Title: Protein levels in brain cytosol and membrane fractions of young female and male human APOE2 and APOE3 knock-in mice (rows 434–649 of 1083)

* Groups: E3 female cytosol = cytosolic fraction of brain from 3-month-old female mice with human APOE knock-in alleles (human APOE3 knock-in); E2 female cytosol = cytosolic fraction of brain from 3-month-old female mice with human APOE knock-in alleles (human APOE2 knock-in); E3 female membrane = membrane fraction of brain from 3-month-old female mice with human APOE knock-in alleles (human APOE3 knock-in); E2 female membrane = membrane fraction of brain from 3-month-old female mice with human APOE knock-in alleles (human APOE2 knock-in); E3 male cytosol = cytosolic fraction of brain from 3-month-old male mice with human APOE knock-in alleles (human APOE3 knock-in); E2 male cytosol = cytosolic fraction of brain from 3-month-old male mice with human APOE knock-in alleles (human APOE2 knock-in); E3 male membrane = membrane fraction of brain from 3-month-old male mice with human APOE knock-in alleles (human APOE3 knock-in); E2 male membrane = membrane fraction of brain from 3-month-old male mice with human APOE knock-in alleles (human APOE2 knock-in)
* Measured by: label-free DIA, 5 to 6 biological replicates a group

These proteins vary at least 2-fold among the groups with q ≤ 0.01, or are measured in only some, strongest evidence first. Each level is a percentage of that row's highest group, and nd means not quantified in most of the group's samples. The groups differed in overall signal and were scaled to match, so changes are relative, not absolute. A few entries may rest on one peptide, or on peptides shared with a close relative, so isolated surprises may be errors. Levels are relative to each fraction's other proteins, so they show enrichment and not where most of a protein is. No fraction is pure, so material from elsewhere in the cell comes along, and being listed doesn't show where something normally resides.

gene_name	name	E3 female cytosol	E2 female cytosol	E3 female membrane	E2 female membrane	E3 male cytosol	E2 male cytosol	E3 male membrane	E2 male membrane
Ahsa1	Activator of 90 kDa heat shock protein ATPase homolog 1	84	92	36	37	100	97	35	35
Psma4	Proteasome subunit alpha type-4	67	87	32	25	100	94	20	22
Vamp2	Vesicle-associated membrane protein 2	26	17	65	68	26	29	100	100
Psmd11	26S proteasome non-ATPase regulatory subunit 11	100	95	32	33	89	93	25	27
Map2k1	Dual specificity mitogen-activated protein kinase kinase 1	85	100	31	27	71	72	27	23
Nmt1	Glycylpeptide N-tetradecanoyltransferase 1	100	85	27	28	67	71	20	19
Timm44	Mitochondrial import inner membrane translocase subunit TIM44	31	29	86	87	27	26	98	100
Dnpep	Aspartyl aminopeptidase	93	100	50	49	98	94	30	30
Prkcb	Protein kinase C beta type	25	26	95	100	41	34	94	95
Omg	Oligodendrocyte-myelin glycoprotein	26	28	100	80	30	27	89	82
Bcl2l13	Bcl-2-like protein 13	19	21	100	90	26	27	83	81
Mark2	Serine/threonine-protein kinase MARK2	24	21	69	100	23	23	80	76
Caskin1	Caskin-1	36	29	100	99	27	28	98	95
Aldh3a2	Aldehyde dehydrogenase family 3 member A2	25	21	100	90	25	25	80	88
Sacm1l	Phosphatidylinositol-3-phosphatase SAC1	33	28	92	100	47	47	99	97
Bcat1	Branched-chain-amino-acid aminotransferase, cytosolic	100	100	31	29	83	83	33	33
Camk2d	Calcium/calmodulin-dependent protein kinase type II subunit delta	12	9	63	100	18	18	63	66
Ywhag	14-3-3 protein gamma	91	81	29	31	82	100	19	19
Cdipt	CDP-diacylglycerol--inositol 3-phosphatidyltransferase	27	21	91	100	37	39	89	81
Pvalb	Parvalbumin alpha	83	77	16	20	90	100	18	18
Mapk1	Mitogen-activated protein kinase 1	92	100	34	36	94	98	36	37
Praf2	PRA1 family protein 2	24	21	100	89	28	35	82	83
Dgkb	Diacylglycerol kinase beta	39	40	62	62	32	31	98	100
Canx	Calnexin	34	28	100	100	42	41	95	90
Eef1d	Elongation factor 1-delta	100	99	31	29	74	81	39	38
Setd7	Histone-lysine N-methyltransferase SETD7	95	97	38	29	99	100	21	22
Usp5	Ubiquitin carboxyl-terminal hydrolase 5	85	100	14	15	47	47	16	17
Macf1	Microtubule-actin cross-linking factor 1, isoforms 1/2/3/4	23	21	55	50	39	39	97	100
Dars1	Aspartate--tRNA ligase, cytoplasmic	88	100	32	23	97	96	36	37
Scamp5	Secretory carrier-associated membrane protein 5	30	24	56	66	16	15	98	100
Gmfb	Glia maturation factor beta	100	87	35	37	83	91	25	27
Set	Protein SET	73	91	22	24	100	100	24	25
Vamp1	Vesicle-associated membrane protein 1	28	20	87	100	31	32	83	81
Tcp1	T-complex protein 1 subunit alpha	83	88	37	34	100	99	35	35
Kiaa0513	Uncharacterized protein KIAA0513	74	75	35	33	100	98	23	22
Eef1a1	Elongation factor 1-alpha 1	21	25	11	13	95	100	27	27
Kbtbd11	Kelch repeat and BTB domain-containing protein 11	55	54	38	41	97	100	35	34
Prxl2a	Peroxiredoxin-like 2A	35	23	100	100	34	33	93	95
Cct4	T-complex protein 1 subunit delta	84	93	38	40	96	100	41	40
Hsp90b1	Endoplasmin	90	100	29	29	86	82	41	39
Ywhae	14-3-3 protein epsilon	87	73	38	25	93	100	12	12
Slc32a1	Vesicular inhibitory amino acid transporter	16	14	48	40	47	43	100	96
Sdr39u1	Epimerase family protein SDR39U1	29	27	92	76	25	27	99	100
Retreg3	Reticulophagy regulator 3	30	25	63	78	22	23	86	100
Srr	Serine racemase	94	100	30	30	99	93	30	33
Gpd1	Glycerol-3-phosphate dehydrogenase [NAD(+)], cytoplasmic	94	93	29	14	100	98	14	15
Nefh	Neurofilament heavy polypeptide	26	38	100	91	19	18	100	96
Dlst	Dihydrolipoyllysine-residue succinyltransferase component of 2-oxoglutarate dehydrogenase complex, mitochondrial	28	31	97	85	35	36	100	100
Eml2	Echinoderm microtubule-associated protein-like 2	75	79	36	47	99	100	27	27
Cadps	Calcium-dependent secretion activator 1	92	90	38	39	100	99	33	32
Slc6a17	Sodium-dependent neutral amino acid transporter SLC6A17	20	16	98	96	36	34	100	96
Nme1	Nucleoside diphosphate kinase A	82	85	24	27	97	100	24	24
Cops5	COP9 signalosome complex subunit 5	69	70	63	58	100	99	27	24
Myh14	Myosin-14	5	5	100	58	11	11	16	16
Stmn1	Stathmin	70	55	18	15	85	100	16	15
Psma5	Proteasome subunit alpha type-5	100	99	24	29	83	87	32	33
Clint1	Clathrin interactor 1	82	93	47	48	100	91	31	34
Idh2	Isocitrate dehydrogenase [NADP], mitochondrial	39	39	18	21	100	100	41	45
Ndrg1	Protein NDRG1	26	31	100	94	26	27	99	94
Hsd17b4	Peroxisomal multifunctional enzyme type 2	38	37	79	100	29	25	85	86
Nit2	Omega-amidase NIT2	86	100	29	32	83	83	30	33
Cyb5r3	NADH-cytochrome b5 reductase 3	30	25	100	80	28	26	83	85
Psmc5	26S proteasome regulatory subunit 8	87	91	34	41	95	100	38	39
Arfip2	Arfaptin-2	37	38	33	29	100	98	11	11
Cntn1	Contactin-1	39	45	92	88	39	37	100	97
Clasp2	CLIP-associating protein 2	48	46	98	93	29	29	99	100
Tufm	Elongation factor Tu, mitochondrial	38	40	96	90	37	35	100	98
Elavl1	ELAV-like protein 1	37	42	94	88	35	32	97	100
Rhog	Rho-related GTP-binding protein RhoG	28	27	96	100	16	20	92	82
Rpl3	Large ribosomal subunit protein uL3	14	14	20	21	17	15	100	97
Copb1	Coatomer subunit beta	65	66	60	63	97	100	22	21
Serpinb1a	Leukocyte elastase inhibitor A	98	100	26	26	71	66	24	22
Rap1gap2	Rap1 GTPase-activating protein 2	97	94	33	36	98	100	35	33
Sncg	Gamma-synuclein	98	71	23	24	86	100	25	24
Fus	RNA-binding protein FUS	44	41	100	92	27	27	96	96
Phgdh	D-3-phosphoglycerate dehydrogenase	97	95	41	41	100	99	37	36
Hadh	Hydroxyacyl-coenzyme A dehydrogenase, mitochondrial	100	94	43	43	72	70	33	34
Pcmt1	Protein-L-isoaspartate(D-aspartate) O-methyltransferase	100	90	30	32	94	100	28	29
Prune1	Exopolyphosphatase PRUNE1	87	88	20	25	95	100	47	47
Ywhab	14-3-3 protein beta/alpha	70	73	20	21	95	100	14	14
Ywhaz	14-3-3 protein zeta/delta	74	56	24	19	90	100	13	14
Sptb	Spectrin beta chain, erythrocytic	41	29	91	89	30	29	94	100
Syt1	Synaptotagmin-1	29	22	99	96	32	30	99	100
Psat1	Phosphoserine aminotransferase	79	91	30	24	97	100	24	23
Atl2	Atlastin-2	32	23	96	100	28	28	88	93
Add3	Gamma-adducin	36	32	84	92	47	42	95	100
Wfs1	Wolframin	25	21	80	92	41	47	100	94
Psmb3	Proteasome subunit beta type-3	93	100	26	33	76	79	24	23
Eef1b	Elongation factor 1-beta	72	64	43	37	100	92	30	29
Rgs6	Regulator of G-protein signaling 6	80	80	37	29	96	100	24	23
Gpx4	Phospholipid hydroperoxide glutathione peroxidase GPX4	34	35	81	86	44	46	100	99
Rala	Ras-related protein Ral-A	34	30	99	100	40	35	93	98
Armc1	Armadillo repeat-containing protein 1	33	36	74	73	16	23	99	100
Csnk1d	Casein kinase I isoform delta	33	30	78	78	33	34	100	99
St13	Hsc70-interacting protein	85	91	32	30	100	98	29	29
Ppfia2	Liprin-alpha-2	40	44	96	94	38	37	100	100
Atp2a1	Sarcoplasmic/endoplasmic reticulum calcium ATPase 1	28	29	83	84	32	24	86	100
Mtcl3	Microtubule cross-linking factor 3	20	17	100	65	25	25	82	83
Cct8	T-complex protein 1 subunit theta	91	100	36	36	83	79	36	35
Cops7a	COP9 signalosome complex subunit 7a	100	94	42	42	88	91	30	31
Arl1	ADP-ribosylation factor-like protein 1	78	84	34	38	100	98	42	40
Pef1	Peflin	42	34	100	94	47	47	81	83
Acsl6	Long-chain-fatty-acid--CoA ligase 6	32	31	100	98	39	38	96	94
Cops8	COP9 signalosome complex subunit 8	100	86	34	29	70	78	25	25
Hgs	Hepatocyte growth factor-regulated tyrosine kinase substrate	100	93	40	42	91	90	37	43
Cask	Peripheral plasma membrane protein CASK	33	30	99	100	49	48	83	84
Prrt2	Proline-rich transmembrane protein 2	22	10	100	95	17	15	28	25
Tf	Serotransferrin	100	92	29	29	86	96	31	35
Cap2	Adenylyl cyclase-associated protein 2	88	100	42	47	100	98	40	39
Rpn1	Dolichyl-diphosphooligosaccharide--protein glycosyltransferase subunit 1	27	26	92	100	28	29	92	92
Acsl3	Fatty acid CoA ligase Acsl3	13	14	74	100	41	39	44	42
Inpp1	Inositol polyphosphate 1-phosphatase	94	100	69	36	79	87	15	16
Gprin1	G protein-regulated inducer of neurite outgrowth 1	31	26	100	93	31	31	87	91
Sv2a	Synaptic vesicle glycoprotein 2A	28	28	62	62	26	22	96	100
Ssbp1	Single-stranded DNA-binding protein, mitochondrial	35	38	100	96	44	44	100	86
Ckap5	Cytoskeleton-associated protein 5	11	11	24	48	98	100	59	58
Cdc42	Cell division control protein 42 homolog	39	43	86	85	30	31	94	100
Ube2o	(E3-independent) E2 ubiquitin-conjugating enzyme UBE2O	28	27	11	16	100	97	8	8
Rbm8a	RNA-binding protein 8A	26	29	100	99	32	39	57	59
Dnajc5	DnaJ homolog subfamily C member 5	27	15	100	81	31	27	80	79
C1qbp	Complement component 1 Q subcomponent-binding protein, mitochondrial	35	32	98	93	34	31	97	100
Actr2	Actin-related protein 2	80	84	56	50	100	97	29	28
Rab2a	Ras-related protein Rab-2A	39	40	96	93	53	51	100	100
Eif3b	Eukaryotic translation initiation factor 3 subunit B	90	91	38	39	100	93	38	36
Wars1	Tryptophan--tRNA ligase, cytoplasmic	95	100	33	37	90	93	40	39
Add1	Alpha-adducin	45	40	93	100	39	36	90	87
Pcp4	Calmodulin regulator protein PCP4	100	53	14	12	53	63	7	7
Eif3d	Eukaryotic translation initiation factor 3 subunit D	83	97	35	37	100	97	36	37
Cap1	Adenylyl cyclase-associated protein 1	89	100	38	40	68	67	30	30
Pdap1	28 kDa heat- and acid-stable phosphoprotein	100	93	36	32	82	81	43	44
Tpp2	Tripeptidyl-peptidase 2	98	100	37	40	98	96	44	42
Ggt7	Glutathione hydrolase 7	31	26	81	84	37	36	98	100
Srgap3	SLIT-ROBO Rho GTPase-activating protein 3	33	30	75	70	37	34	100	99
Mapk10	Mitogen-activated protein kinase 10	93	87	62	41	100	100	18	19
Ap1m1	AP-1 complex subunit mu-1	94	99	49	46	100	98	35	35
Ptbp2	Polypyrimidine tract-binding protein 2	54	57	100	94	32	31	94	97
Snx12	Sorting nexin-12	100	86	35	32	91	93	26	26
Pdhx	Pyruvate dehydrogenase protein X component, mitochondrial	32	35	100	94	36	34	69	68
Hdlbp	Vigilin	44	47	84	89	36	36	99	100
Aldh6a1	Methylmalonate-semialdehyde/malonate-semialdehyde dehydrogenase [acylating], mitochondrial	96	95	48	47	100	100	41	40
Arpc5	Actin-related protein 2/3 complex subunit 5	90	86	38	33	100	98	28	30
Cops4	COP9 signalosome complex subunit 4	93	80	38	32	88	100	23	23
Oxr1	Oxidation resistance protein 1	100	100	22	25	64	60	38	38
Psmd1	26S proteasome non-ATPase regulatory subunit 1	89	100	32	32	91	93	41	43
Tubb4b	Tubulin beta-4B chain	92	100	53	45	85	73	27	28
Rap1gap	Rap1 GTPase-activating protein 1	86	85	38	35	100	96	33	33
Eif3f	Eukaryotic translation initiation factor 3 subunit F	100	100	24	21	56	57	34	35
Pde2a	cGMP-dependent 3',5'-cyclic phosphodiesterase	31	31	77	100	37	33	66	69
Zfr	Zinc finger RNA-binding protein	34	29	86	84	22	23	100	99
Ppp1r9b	Neurabin-2	30	23	100	83	27	25	92	90
Septin7	Septin-7	40	38	63	66	34	32	96	100
Usp9x	Ubiquitin carboxyl-terminal hydrolase 9X	85	86	43	44	100	100	38	38
Cab39	Calcium-binding protein 39	98	91	45	45	98	100	31	30
Gnl1	Guanine nucleotide-binding protein-like 1	100	97	38	40	84	76	35	36
Rab3b	Ras-related protein Rab-3B	7	8	24	100	7	7	16	16
Cdc37	Hsp90 co-chaperone Cdc37	100	100	37	37	93	91	41	43
Hpca	Neuron-specific calcium-binding protein hippocalcin	35	34	74	82	35	33	98	100
Aldh18a1	Delta-1-pyrroline-5-carboxylate synthase	38	40	100	96	34	33	85	87
Tmx4	Thioredoxin-related transmembrane protein 4	31	28	100	95	30	31	89	94
Ran	GTP-binding nuclear protein Ran	97	99	24	23	90	100	31	29
Cdk5	Cyclin-dependent kinase 5	93	92	30	27	94	100	40	42
Aldh7a1	Alpha-aminoadipic semialdehyde dehydrogenase	88	89	32	33	100	94	42	44
Dlg3	Disks large homolog 3	38	39	92	92	36	37	100	98
Syt5	Synaptotagmin-5	15	15	100	94	19	17	56	53
Pgrmc1	Membrane-associated progesterone receptor component 1	41	33	100	91	45	45	90	90
Gnal	Guanine nucleotide-binding protein G(olf) subunit alpha	23	13	87	100	21	17	94	84
Nap1l4	Nucleosome assembly protein 1-like 4	72	69	35	30	96	100	29	29
Actr3	Actin-related protein 3	93	100	38	39	79	77	57	56
Acot11	Acyl-coenzyme A thioesterase 11	71	65	100	80	17	29	92	93
Eif4h	Eukaryotic translation initiation factor 4H	61	60	48	33	100	78	21	17
Napa	Alpha-soluble NSF attachment protein	16	11	100	94	22	22	74	72
Pip5k1c	Phosphatidylinositol 4-phosphate 5-kinase type-1 gamma	69	67	31	27	100	99	27	27
Sptan1	Spectrin alpha chain, non-erythrocytic 1	32	28	100	82	24	25	79	81
Arl8a	ADP-ribosylation factor-like protein 8A	46	41	84	89	43	41	100	98
Pcbp1	Poly(rC)-binding protein 1	35	41	30	26	40	41	100	98
Cct2	T-complex protein 1 subunit beta	62	64	28	30	98	100	32	32
Camk1d	Calcium/calmodulin-dependent protein kinase type 1D	63	67	85	100	78	75	29	33
Ppp3cb	Serine/threonine-protein phosphatase 2B catalytic subunit beta isoform	100	91	49	55	94	91	40	40
Atp6v0c	V-type proton ATPase 16 kDa proteolipid subunit c	25	18	100	87	44	50	71	66
Sf3b1	Splicing factor 3B subunit 1	42	44	78	83	28	29	95	100
Ppa2	Inorganic pyrophosphatase 2, mitochondrial	83	86	46	47	100	100	41	42
Decr1	2,4-dienoyl-CoA reductase [(3E)-enoyl-CoA-producing], mitochondrial	38	30	88	92	42	43	100	99
Ugp2	UTP--glucose-1-phosphate uridylyltransferase	99	98	23	26	100	97	34	34
Rab18	Ras-related protein Rab-18	41	43	100	95	49	48	99	97
Tardbp	TAR DNA-binding protein 43	27	29	53	69	24	24	93	100
Vps26a	Vacuolar protein sorting-associated protein 26A	90	100	67	61	90	87	32	31
Rab10	Ras-related protein Rab-10	39	44	93	94	46	46	100	93
Appl1	DCC-interacting protein 13-alpha	100	98	46	39	94	90	32	32
Paics	Bifunctional phosphoribosylaminoimidazole carboxylase/phosphoribosylaminoimidazole succinocarboxamide synthetase	80	88	34	35	100	99	34	31
Arhgap44	Rho GTPase-activating protein 44	40	38	68	67	39	43	100	94
Erlin2	Erlin-2	30	31	100	92	35	34	88	88
Psmd12	26S proteasome non-ATPase regulatory subunit 12	98	100	28	32	93	92	24	21
Dlat	Dihydrolipoyllysine-residue acetyltransferase component of pyruvate dehydrogenase complex, mitochondrial	37	39	100	98	40	38	98	95
Adgrl3	Adhesion G protein-coupled receptor L3	15	13	100	100	18	17	77	80
Atp6v0a1	V-type proton ATPase 116 kDa subunit a 1	29	24	98	100	43	39	83	83
Tmed2	Transmembrane emp24 domain-containing protein 2	27	25	100	99	32	31	80	73
Eif3l	Eukaryotic translation initiation factor 3 subunit L	96	92	43	46	100	99	45	43
Dtna	Dystrobrevin alpha	36	31	76	100	29	29	67	68
Snu13	NHP2-like protein 1	27	28	96	84	29	28	93	100
Tuba3a	Tubulin alpha-3 chain	56	64	54	71	20	20	100	98
Ncan	Neurocan core protein	77	100	40	36	83	85	40	37
Rap1a	Ras-related protein Rap-1A	63	64	99	100	19	17	97	92
Ap3s1	AP-3 complex subunit sigma-1	85	84	57	48	96	100	31	29
Rab3c	Ras-related protein Rab-3C	37	38	94	95	44	41	100	100
Csrp1	Cysteine and glycine-rich protein 1	79	100	43	39	64	60	38	39
Ppp1r2	Protein phosphatase inhibitor 2	89	100	25	26	86	88	28	26
Nudt21	Cleavage and polyadenylation specificity factor subunit 5	49	43	90	83	37	38	100	95
Slc30a3	Probable proton-coupled zinc antiporter SLC30A3	27	18	60	76	45	40	100	100
Nova1	RNA-binding protein Nova-1	27	26	100	94	31	29	42	48
Ftl1	Ferritin light chain 1	81	76	27	27	86	100	28	29
Comt	Catechol O-methyltransferase	91	87	56	63	100	98	37	37
Huwe1	E3 ubiquitin-protein ligase HUWE1	100	95	43	45	91	93	35	34
Dst	Dystonin	42	36	100	95	33	32	71	70
Cul5	Cullin-5	76	72	71	48	100	93	25	23
Gde1	Glycerophosphodiester phosphodiesterase 1	33	28	93	100	32	17	81	77
Get3	ATPase GET3	98	100	58	57	96	93	45	46